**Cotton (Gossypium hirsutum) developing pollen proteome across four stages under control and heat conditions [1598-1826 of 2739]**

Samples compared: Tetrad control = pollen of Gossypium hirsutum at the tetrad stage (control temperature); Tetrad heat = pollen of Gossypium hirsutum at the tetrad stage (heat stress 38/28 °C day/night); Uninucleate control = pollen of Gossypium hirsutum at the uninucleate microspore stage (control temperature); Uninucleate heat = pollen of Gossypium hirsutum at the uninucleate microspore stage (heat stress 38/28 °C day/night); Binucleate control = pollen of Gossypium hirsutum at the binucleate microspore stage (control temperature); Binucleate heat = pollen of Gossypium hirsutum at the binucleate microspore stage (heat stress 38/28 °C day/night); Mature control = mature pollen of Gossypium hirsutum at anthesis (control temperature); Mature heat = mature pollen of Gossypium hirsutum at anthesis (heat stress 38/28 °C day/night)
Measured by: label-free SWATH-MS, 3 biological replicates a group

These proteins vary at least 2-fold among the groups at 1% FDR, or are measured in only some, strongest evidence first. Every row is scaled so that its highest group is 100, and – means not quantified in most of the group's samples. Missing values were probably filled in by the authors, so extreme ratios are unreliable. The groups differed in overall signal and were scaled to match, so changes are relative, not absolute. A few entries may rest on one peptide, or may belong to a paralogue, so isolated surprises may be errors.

gene,name,Tetrad control,Tetrad heat,Uninucleate control,Uninucleate heat,Binucleate control,Binucleate heat,Mature control,Mature heat
LOC107904961,26S protease regulatory subunit S10B homolog B,80,70,100,68,56,56,30,33
EPSPS,3-phosphoshikimate 1-carboxyvinyltransferase,44,55,100,95,55,66,30,13
LOC107950204,"ATP-dependent zinc metalloprotease FTSH 7, chloroplastic",4,7,5,7,24,11,93,100
LOC107935259,phosphoenolpyruvate carboxykinase (ATP),22,21,22,27,78,87,100,77
LOC107954389,S-adenosylmethionine synthase,100,47,76,50,85,48,18,19
LOC107898761,Dolichyl-diphosphooligosaccharide--protein glycosyltransferase 48 kDa subunit,19,43,33,61,56,61,100,92
LOC107937731,WD-40 repeat-containing protein MSI4,100,90,80,65,32,25,23,19
LOC107929849,WD repeat-containing protein VIP3,100,62,56,34,20,21,17,15
LOC107901597,Leucine aminopeptidase 1,33,29,41,35,100,65,27,34
LOC107904429,Annexin,7,4,32,30,37,43,100,80
LOC107891224,Eukaryotic translation initiation factor 3 subunit C,18,100,15,21,42,25,52,44
LOC107949103,40S ribosomal protein S25,100,95,28,31,29,28,45,44
A0A1U8HXC8,,8,8,13,10,21,7,78,100
LOC107958155,Probable isoaspartyl peptidase/L-asparaginase 2,21,14,31,21,100,74,24,71
LOC107932523,"Uncharacterized protein At2g27730, mitochondrial",100,64,16,22,14,25,41,42
LOC107916686,Plastidic glucose transporter 4-like isoform X1,5,9,6,8,5,18,100,69
LOC107925838,Ankyrin repeat and SAM domain-containing protein 6 isoform X1,100,59,46,45,18,13,10,33
LOC107900913,ATPase GET3A,41,79,75,100,41,49,12,18
LOC107906743,Proteasome subunit alpha type,55,45,100,68,72,59,36,25
LOC107911278,Pectinesterase inhibitor domain-containing protein,30,15,28,34,6,17,87,100
LOC107892188,Glyceraldehyde-3-phosphate dehydrogenase,81,42,51,44,100,43,19,13
LOC107938131,Endoplasmin homolog,18,100,53,39,13,15,12,18
LOC107946708,Poly(U)-specific endoribonuclease-A,7,18,17,38,82,85,100,95
LOC107909179,phosphoenolpyruvate carboxylase,17,53,50,62,100,95,15,23
LOC107945773,Hexosyltransferase,32,6,76,62,30,32,100,86
LOC107908477,Glutathione reductase,42,35,60,56,100,52,26,13
LOC107947110,Protein SEH1,100,91,66,63,42,48,21,12
D2D303,"Triosephosphate isomerase, cytosolic",36,28,45,41,60,64,100,98
LOC107928543,Lipoxygenase,10,15,60,37,100,67,61,47
LOC107947318,Probable polygalacturonase,99,65,100,88,61,16,13,11
CFL1,"1,3-beta-glucan synthase",17,52,16,11,28,41,100,89
LOC107959383,Stress-response A/B barrel domain-containing protein At5g22580,100,64,26,20,31,33,10,16
LOC107958777,40S ribosomal protein S3-2-like,100,90,46,70,33,31,20,39
LOC107891399,"Dicarboxylate transporter 1, chloroplastic",14,44,19,35,47,64,100,69
LOC107891919,Universal stress protein PHOS32,18,14,42,33,100,88,44,71
LOC107961664,Leucine aminopeptidase 1,43,30,35,28,100,58,31,27
LOC107943589,Methyltransferase,6,17,14,15,6,28,77,100
LOC107912014,Probable methyltransferase PMT27,16,11,16,15,25,26,100,87
LOC107890785,Molybdate-anion transporter,6,12,32,17,10,12,98,100
LOC107963408,DUF3444 domain-containing protein,29,54,59,100,10,6,84,40
LOC107954720,"glucan endo-1,3-beta-D-glucosidase",9,7,17,8,100,19,8,45
LOC107889059,Peptidyl-prolyl cis-trans isomerase,36,46,28,43,33,26,94,100
LOC107929855,"Glutamyl-tRNA(Gln) amidotransferase subunit C, chloroplastic/mitochondrial",100,59,29,12,20,11,23,34
A0A1U8KVP1,,50,40,23,31,100,85,15,8
LOC107948862,Mitochondrial uncoupling protein 1,26,38,33,49,46,81,98,100
LOC107963795,Puromycin-sensitive aminopeptidase,17,38,17,30,100,52,25,20
LOC107950133,Luminal binding protein,41,64,36,48,24,52,79,100
LOC107922178,non-reducing end alpha-L-arabinofuranosidase,14,13,18,30,100,81,74,63
LOC107921338,Late embryogenesis abundant protein 46,9,16,12,9,31,10,100,88
LOC107890945,pyruvate decarboxylase,67,100,19,40,5,30,11,9
CCoAMOT2,Caffeoyl CoA O-methyltransferase 2,100,67,47,21,52,42,18,7
LOC107925215,Heat shock 70 kDa protein 16 isoform X2,43,47,5,52,59,52,91,100
LOC107949140,NADH:quinone reductase,12,15,49,20,100,70,25,15
LOC107959519,Uncharacterized protein,100,94,25,50,33,37,23,16
LOC107955546,V-type proton ATPase subunit,14,15,25,40,43,61,100,81
LOC107900525,Sorting and assembly machinery component 50 homolog,53,100,22,51,48,54,45,47
LOC107935967,40S ribosomal protein S28,43,24,99,57,51,74,81,100
UBQ7,Ubiquitin extension protein,45,46,18,30,27,26,99,100
LOC107945394,Ras-related protein RABH1e,4,7,26,10,15,18,80,100
A0A1U8M9H7,,100,100,24,31,25,31,79,67
LOC107916754,Glycine-rich protein 2,100,59,57,39,46,29,26,22
LOC107927608,Copper transport protein ATX1,100,53,47,63,56,58,14,23
LOC107934860,Zerumbone synthase,41,8,83,100,5,33,5,15
LOC107950438,Polyadenylate-binding protein 2-like,100,40,40,7,16,22,23,10
LOC107957852,Phosphoglycerate mutase-like protein 1,15,13,13,27,42,33,100,91
LOC107955635,Glycosyltransferase,14,14,15,19,48,100,44,40
LOC107944132,Glucose-1-phosphate adenylyltransferase,15,12,22,32,88,100,50,50
LOC107914625,"Membrane-associated 30 kDa protein, chloroplastic isoform X2",100,65,53,46,44,48,20,32
LOC107950662,Protein ROOT HAIR DEFECTIVE 3 homolog,26,29,18,25,6,22,94,100
LOC107957012,COP9 signalosome complex subunit 3,15,16,12,24,34,30,84,100
LOC107920707,Acyl carrier protein,100,45,32,29,27,33,57,55
LOC107944509,soluble epoxide hydrolase,20,18,16,14,24,35,90,100
LOC107928000,Glycine-rich RNA-binding protein GRP2A,100,17,47,13,36,14,33,24
LOC107890499,Methylenetetrahydrofolate reductase,26,36,68,55,100,81,74,71
LOC107954999,Glucose-1-phosphate adenylyltransferase,100,76,89,86,57,70,9,17
LOC107905244,Peptidyl-prolyl cis-trans isomerase,100,95,72,49,18,16,23,33
LOC107897327,Exocyst complex component SEC6,15,23,23,26,37,44,100,79
LOC107924422,Glucose-1-phosphate adenylyltransferase,45,49,100,86,83,86,29,24
LOC107891922,"Protein EARLY-RESPONSIVE TO DEHYDRATION 7, chloroplastic",21,31,22,57,55,100,18,12
LOC107905715,"Outer envelope pore protein 21, chloroplastic",92,100,61,72,63,77,24,33
LOC107901061,Thiol protease aleurain isoform X1,16,17,9,15,100,44,44,33
LOC107947556,Stress-related protein,12,10,20,16,57,81,100,87
LOC107915537,"6-phosphogluconate dehydrogenase, decarboxylating",35,35,82,100,45,45,25,16
LOC107893479,Coatomer subunit beta,20,16,26,20,37,44,100,89
LOC107935207,Inositol-tetrakisphosphate 1-kinase,99,100,74,67,16,16,48,56
LOC107920656,Branched-chain-amino-acid aminotransferase-like protein 1,12,10,20,11,27,23,24,100
LOC107906729,Beta-galactosidase,72,100,25,58,55,24,20,16
LOC107963759,Replication factor C subunit 2,83,100,50,94,22,31,29,15
LOC107909584,DnaJ homolog subfamily B member 1,15,16,28,15,11,24,100,4
LOC107945794,Aconitate hydratase,64,47,94,100,84,66,22,24
LOC107890543,fructokinase,11,6,6,9,7,60,100,85
LOC107924555,protein disulfide-isomerase,40,70,56,100,22,51,60,66
LOC107913828,26S proteasome regulatory subunit 7A,73,73,100,93,63,68,29,34
LOC107945588,Ras-related protein RABH1b,4,6,8,8,10,20,96,100
LOC107891492,"Isovaleryl-CoA dehydrogenase, mitochondrial",33,25,55,50,96,100,65,59
LOC107958786,12-oxophytodienoate reductase 3,63,100,60,55,59,49,16,14
LOC107943904,Small ubiquitin-related modifier,100,60,60,33,38,32,20,19
LOC107951934,Mitochondrial ATP synthase subunit G protein,8,23,10,15,33,44,100,83
LOC107898520,Ras-related protein RABH1e,8,4,27,15,44,48,85,100
LOC107916369,Cysteine-rich repeat secretory protein 38,20,13,36,31,100,56,82,97
LOC107898974,Uncharacterized protein isoform X5,100,58,43,36,14,24,15,15
LOC107911892,Cytochrome P450 family protein,4,62,37,74,76,100,44,11
LOC107925160,Polyadenylate-binding protein RBP45 isoform X1,100,44,48,20,13,15,64,25
LOC107905236,Transcription factor VIP1,74,28,98,58,30,100,9,26
LOC107922725,Anamorsin homolog,87,60,100,65,36,30,28,28
LOC107930935,26S protease regulatory subunit 6A homolog,94,74,100,77,55,59,31,32
LOC107897691,RAN GTPase-activating protein 2,25,100,18,17,49,54,72,75
LOC107942952,Protein OS-9 homolog,68,40,47,41,22,24,100,93
LOC107886867,Mitochondrial import receptor subunit TOM40-1,100,50,58,46,14,24,15,25
A0A1U8HTH2,,27,67,69,58,78,71,100,92
LOC107894021,Pyruvate kinase,17,23,20,23,32,58,73,100
LOC107946728,S-norcoclaurine synthase 1,4,6,15,35,30,14,100,52
LOC107947184,Nascent polypeptide-associated complex subunit alpha-like protein 2,88,100,32,18,37,30,53,35
LOC107934027,Villin-2,29,49,76,60,100,89,19,16
LOC107950582,Pre-mRNA-splicing factor ISY1 homolog,100,77,35,39,27,13,28,22
LOC107925839,Ankyrin repeat and SAM domain-containing protein 6,100,65,15,29,17,10,21,17
LOC107934847,RNA helicase,100,92,57,45,31,22,20,14
A0A1U8IWK0,,4,10,14,15,12,19,100,96
LOC107945172,PB1 domain-containing protein,100,55,36,25,26,15,44,52
LOC107926824,GRF1-interacting factor 1 isoform X1,100,50,26,42,14,14,10,9
LOC107888887,Ureidoglycolate hydrolase,33,37,25,25,40,52,100,74
A0A1U8PXC9,,4,6,8,5,10,7,100,20
LOC107913855,Nascent polypeptide-associated complex subunit beta,16,9,100,48,30,17,66,28
LOC107929274,acetyl-CoA carboxytransferase,64,100,57,80,54,57,18,28
LOC107902055,Survival of motor neuron-related-splicing factor 30,100,63,43,30,24,12,30,24
LOC107927792,"Endo-1,31,4-beta-D-glucanase isoform X1",34,28,83,59,100,61,41,46
LOC107890612,Probable ADP-ribosylation factor GTPase-activating protein AGD9 isoform X1,40,29,19,19,11,17,49,100
LOC107945865,Pyruvate kinase,79,100,47,72,31,33,10,13
LOC107920602,V-type proton ATPase subunit G,15,12,31,20,52,100,12,20
LOC107930432,7-dehydrocholesterol reductase,15,41,7,27,13,65,100,66
LOC107945045,Eukaryotic translation initiation factor 4B3,100,65,80,34,37,33,18,19
LOC107901816,Vesicle-fusing ATPase,32,44,33,37,55,56,100,87
LOC107940825,Monosaccharide-sensing protein 2,17,14,10,14,23,34,98,100
LOC107961671,Protein LSM12 homolog,100,64,58,43,20,24,39,40
LOC107962630,NADH-cytochrome b5 reductase,100,54,66,43,32,27,23,24
LOC107943319,Glucose-6-phosphate isomerase,30,77,66,89,100,75,20,35
A0A1U8MY55,,23,14,23,19,32,22,100,85
LOC107957994,Probable proteasome inhibitor,94,58,100,65,21,20,24,38
LOC107936094,DNA-directed RNA polymerase subunit,100,73,55,49,40,33,13,11
LOC107933820,ADP-glucose phosphorylase,27,26,47,51,42,45,87,100
LOC107957777,14-3-3-like protein,43,33,42,29,63,56,100,99
A0A1U8N526,,100,82,26,24,20,21,23,27
LOC107954715,Pyruvate kinase,25,27,38,50,44,47,100,76
LOC107888802,DNA damage-repair/toleration protein DRT102,37,40,56,64,46,100,12,13
LOC107960250,Coatomer subunit zeta,76,72,100,78,66,69,29,24
LOC107905293,DnaJ protein P58IPK homolog,26,47,27,47,31,42,100,100
LOC107913663,glutathione transferase,96,52,100,89,5,60,24,24
LOC107937160,Ankyrin-1,100,75,70,51,25,31,21,15
LOC107954677,Wound-induced basic protein-like,18,15,49,54,35,100,48,79
LOC107942918,26S proteasome non-ATPase regulatory subunit 1 homolog,17,62,99,79,100,76,7,22
LOC107906350,O-fucosyltransferase family protein,20,26,30,17,53,100,40,30
A0A1U8IXL8,,100,61,58,47,29,18,18,30
LOC107951262,Cleavage and polyadenylation specificity factor subunit 6,100,67,19,16,26,16,7,22
LOC107945099,SEC1 family transport protein SLY1,43,63,17,33,37,64,94,100
LOC107941400,"UPF0603 protein At1g54780, chloroplastic",100,80,72,75,24,18,22,24
LOC107936325,Glutaredoxin-dependent peroxiredoxin,100,70,62,46,44,46,27,29
LOC107958209,Prostaglandin E synthase 2,68,63,20,37,56,71,70,100
ARF1,ADP-ribosylation factor,19,36,26,29,41,45,100,74
LOC107945333,cysteine desulfurase,100,81,63,68,45,53,29,37
A0A1U8KLB2,,9,19,29,42,58,78,15,100
LOC107920064,BZIP transcription factor 29,55,100,92,29,17,9,55,10
LOC107941618,Acireductone dioxygenase,100,67,95,77,59,57,36,25
LOC107957008,Phosducin-like protein 3,14,19,26,27,26,8,100,67
LOC107954570,transketolase,11,16,32,37,100,96,24,12
LOC107906100,"Chaperonin CPN60-like 2, mitochondrial",100,87,38,45,27,36,51,44
LOC107929141,Uncharacterized protein,100,44,48,46,20,26,20,11
LOC107962788,Eukaryotic translation initiation factor 3 subunit I,100,60,65,43,65,64,13,12
LOC107899701,Rubisco LSMT substrate-binding domain-containing protein,59,100,51,79,26,21,25,13
LOC107912379,Alpha-mannosidase,44,25,73,67,100,61,20,12
LOC107932997,Protein arginine N-methyltransferase,7,5,38,12,100,63,31,25
LOC107932637,Mitochondrial arginine transporter BAC2 isoform X1,14,18,21,45,71,100,13,19
LOC107942329,L-aspartate oxidase,16,24,49,62,77,100,17,14
LOC107922438,60S ribosomal protein L21-1,90,100,30,39,41,28,99,81
LOC107914344,60S ribosomal protein L26-1,67,100,17,31,30,23,45,41
LOC107927818,Protein XAP5 CIRCADIAN TIMEKEEPER isoform X2,100,66,59,45,21,23,44,14
LOC107912235,Protoporphyrinogen oxidase,100,75,23,25,32,25,43,17
LOC107892035,40S ribosomal protein S7,100,78,46,32,25,10,25,17
LOC107945533,"ATP synthase subunit O, mitochondrial",25,22,23,22,33,38,100,95
A0A1U8N4S6,,42,36,32,44,43,51,100,96
LOC107927996,Translocon-associated protein subunit alpha,36,28,27,9,20,24,100,52
LOC107962818,Desumoylating isopeptidase 1,96,100,68,100,43,74,13,15
LOC107888519,DNA replication licensing factor MCM2,46,100,26,31,7,42,23,52
LOC107920363,"Rubisco accumulation factor 1.1, chloroplastic",100,73,64,33,35,23,22,15
LOC107924227,CAAX prenyl protease,13,21,23,42,40,57,100,83
A0A1U8IPQ9,,53,100,29,46,38,48,44,44
A0A1U8N204,,18,22,49,50,100,74,64,57
A0A1U8KBU4,,32,38,53,66,48,64,100,99
LOC107948130,Nicotinate N-methyltransferase 1,33,27,81,76,55,51,100,88
LOC107901978,"DNA repair RAD52-like protein 2, chloroplastic",77,79,100,77,50,51,14,12
LOC107901340,Heparanase-like protein 3 isoform X1,43,27,52,46,100,47,21,11
LOC107905599,Cysteine proteinase RD21A,7,8,47,30,100,41,24,18
LOC107941453,glycerophosphodiester phosphodiesterase,16,11,8,9,27,21,85,100
LOC107896697,Peroxisomal fatty acid beta-oxidation multifunctional protein MFP2,6,13,22,54,59,100,38,35
A0A1U8M5T3,,94,90,100,86,61,64,26,24
LOC107962841,Alpha-aminoadipic semialdehyde synthase isoform X1,7,9,8,6,93,100,15,5
A0A1U8MSC4,,47,100,79,94,64,59,22,20
LOC107910462,60S ribosomal protein L3,17,56,17,32,32,28,100,86
LOC107893309,Phosphotransferase,62,95,69,82,100,91,40,13
A0A1U8PP83,,13,14,14,14,15,9,100,92
LOC107901718,Trafficking protein particle complex subunit 13 isoform X1,32,18,27,24,20,18,98,100
LOC107938690,Protein CDI,100,94,78,82,86,75,29,34
LOC107928441,Ferredoxin,9,25,25,9,58,25,69,100
LOC107909556,Vacuolar-sorting protein BRO1,31,44,32,24,45,56,87,100
LOC107937910,Selenoprotein H,100,70,23,20,17,31,52,10
LOC107912719,Ultraviolet-B receptor UVR8,65,59,100,63,33,29,27,25
LOC107943271,40S ribosomal protein S17,100,69,29,27,22,18,10,9
A0A1U8N4K6,,10,53,24,38,45,59,100,80
LOC107913835,alanine transaminase,36,44,35,34,30,49,100,99
LOC107891787,Epoxide hydrolase A,16,35,56,50,100,79,28,31
LOC107897747,acetyl-CoA C-acyltransferase,48,33,81,89,57,66,100,91
LOC107924095,Secretory carrier-associated membrane protein,30,71,49,100,57,97,11,6
LOC107921287,inorganic diphosphatase,51,27,19,22,27,38,98,100
LOC107958483,Uncharacterized protein,100,72,69,43,40,36,10,9
A0A1U8M1Q9,,18,56,79,100,97,85,27,21
A0A1U8MHT2,,100,59,42,43,20,12,24,27
LOC107914587,T-complex protein 1 subunit alpha,15,26,12,22,7,23,81,100
LOC107897219,Serine-threonine kinase receptor-associated protein,53,32,36,40,35,35,94,100
rpl28,Putative ribosomal protein L28,55,68,24,30,34,40,80,100
LOC107888562,Probable ubiquitin conjugation factor E4,21,54,51,70,75,100,39,47
LOC107932461,Transcription factor ABORTED MICROSPORES isoform X2,75,100,27,29,10,6,33,52
LOC107914717,Probable aldo-keto reductase 2,33,29,29,22,79,100,49,53
LOC107941612,sulfate adenylyltransferase,49,25,22,23,42,62,93,100
LOC107893224,PITH domain-containing protein At3g04780,100,64,67,52,88,60,35,23
LOC107920609,"Leucine aminopeptidase 2, chloroplastic isoform X1",19,23,81,100,66,53,57,70
LOC107937766,"Protein BOLA4, chloroplastic/mitochondrial",26,15,15,18,22,33,70,100
LOC107912018,60S ribosomal protein L9,100,83,40,38,23,22,15,16
LOC107891043,Heat shock cognate 70 kDa protein,100,89,33,35,21,25,17,28
LOC107949178,KH domain-containing protein At4g18375-like,100,89,61,57,27,31,34,38
LOC107946200,Protein MICRORCHIDIA 7,100,44,14,11,16,18,19,24